**Anionic metabolites in mouse 3T3-L1 cells before and after adipogenic differentiation with Idh3b knockdown and α-ketoglutarate supplementation**

Mouse 3T3-L1 preadipocytes were transfected with a control siRNA or an siRNA against Idh3b, and some knockdown cells also received cell-permeable dimethyl-α-ketoglutarate. Cells were sampled before differentiation (day 0) and after seven days in the MDI adipogenic cocktail (IBMX, dexamethasone and insulin). IDH3B is a subunit of the NAD-dependent mitochondrial isocitrate dehydrogenase, which makes α-ketoglutarate in the TCA cycle. α-Ketoglutarate is a cofactor for histone demethylases such as JMJD1A, which the study links to glucose-driven adipogenesis.

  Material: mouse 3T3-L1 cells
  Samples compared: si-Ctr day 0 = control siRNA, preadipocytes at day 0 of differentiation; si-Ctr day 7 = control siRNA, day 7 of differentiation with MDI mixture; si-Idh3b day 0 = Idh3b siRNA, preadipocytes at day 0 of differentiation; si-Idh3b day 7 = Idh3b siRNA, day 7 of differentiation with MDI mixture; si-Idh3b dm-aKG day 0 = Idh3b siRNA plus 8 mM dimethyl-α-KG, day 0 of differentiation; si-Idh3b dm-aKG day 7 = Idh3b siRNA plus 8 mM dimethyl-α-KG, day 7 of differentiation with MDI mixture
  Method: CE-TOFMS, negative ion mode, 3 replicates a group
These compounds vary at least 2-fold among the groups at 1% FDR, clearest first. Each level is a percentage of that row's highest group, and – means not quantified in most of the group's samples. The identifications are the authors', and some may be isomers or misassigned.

name	si-Ctr day 0	si-Ctr day 7	si-Idh3b day 0	si-Idh3b day 7	si-Idh3b dm-aKG day 0	si-Idh3b dm-aKG day 7
Pantothenic acid	5	100	5	83	3	50
6-Phosphogluconic acid	2	100	3	22	3	51
Sedoheptulose 7-phosphate	7	52	9	14	18	100
4-Methyl-2-oxopentanoic acid	39	100	51	8	67	32
Glycerol 3-phosphate	6	100	7	16	7	32
2-Hydroxyglutaric acid	11	32	15	22	30	100
IMP	50	25	68	10	100	34
O-Phosphoserine	76	15	97	79	100	38
Fumaric acid	14	100	16	33	40	100
Fructose 1,6-bisphosphate	62	34	72	17	100	35
Glucose 6-phosphate	15	100	22	31	66	68
Lactic acid	31	100	40	15	43	31
Acetyl-CoA	14	100	17	34	13	49
Malic acid	20	92	25	35	42	100
N-Acetylaspartic acid	86	20	100	20	89	15
2-Oxoisovaleric acid	38	100	46	9	44	27
Isocitric acid	20	58	25	36	42	100
Pyruvic acid	18	100	24	15	40	37
Citric acid	26	72	40	42	58	100
Citramalic acid	15	100	15	20	19	49
Phosphoethanolamine	67	31	100	52	100	35
NADH	38	100	39	32	22	94
Threonic acid	24	100	26	27	23	53
2-Oxoglutaric acid	29	45	34	29	68	100
3-Hydroxy-3-methylglutaric acid	28	100	31	69	44	86
Nonanoic acid	65	28	100	45	80	49
cis-Aconitic acid	26	62	41	41	56	100
N-Acetylneuraminic acid	61	52	55	67	100	30
Glyceric acid	73	23	100	30	70	45
4-Acetylbutyric acid	60	27	100	32	83	41
N-Acetyl-beta-alanine	28	100	52	19	52	32
Fructose 6-phosphate	29	100	40	47	66	71
CDP-choline	75	31	94	29	96	100
5-Oxoproline	58	100	67	31	67	67
NAD+	37	100	43	52	41	70
Octanoic acid	100	27	100	58	89	68
AMP	35	70	48	65	43	100
Lauric acid	58	19	71	36	100	76
Sebacic acid	42	16	100	34	80	31
Levulinic acid	56	23	73	40	100	46
3-Phosphoglyceric acid	31	100	36	38	51	49
N-Acetylglucosamine 1-phosphate	32	100	42	45	35	65
Glycolic acid	65	31	100	49	83	49
Phosphoenolpyruvic acid	34	100	35	31	55	50
Succinic acid	30	24	46	29	48	100
2-Phosphoglyceric acid	28	100	40	30	42	46
Dihydroxyacetone phosphate	85	18	100	11	26	16
UDP-glucuronic acid	77	75	100	45	92	59
3-Phenylpropionic acid	70	31	97	41	100	45
CTP	80	46	100	51	77	46
UDP-N-acetylglucosamine	52	100	64	48	56	60
GDP	61	36	100	81	72	68
Decanoic acid	68	27	100	45	77	50
Adipic acid	54	34	93	44	100	72
Glucuronic acid	79	47	100	38	87	37
dTTP	56	48	100	40	72	47
ATP	80	56	100	60	79	49
N-Acetylphenylalanine	54	51	80	37	100	55
N-Acetylglucosamine 6-phosphate	59	68	100	45	77	43
Azelaic acid	91	29	86	40	100	49
UMP	31	100	55	78	67	91
GTP	77	61	100	60	85	47
Malonic acid	73	67	100	47	93	80
N-Acetylleucine	68	61	100	35	69	36
NADP+	46	100	47	64	38	72
GDP-mannose	64	100	71	47	53	67
UDP	48	100	74	85	66	76
GMP	50	100	74	76	61	84

Glycerol 3-phosphate, 6-phosphogluconate, acetyl-CoA and lactate peak in differentiated control cells and are much lower in differentiated Idh3b-knockdown cells. They partly recover when α-ketoglutarate is added, which fits lipogenic metabolism during adipocyte maturation. 2-Oxoglutarate, 2-hydroxyglutarate, citrate, isocitrate, malate and fumarate are highest with dimethyl-α-ketoglutarate.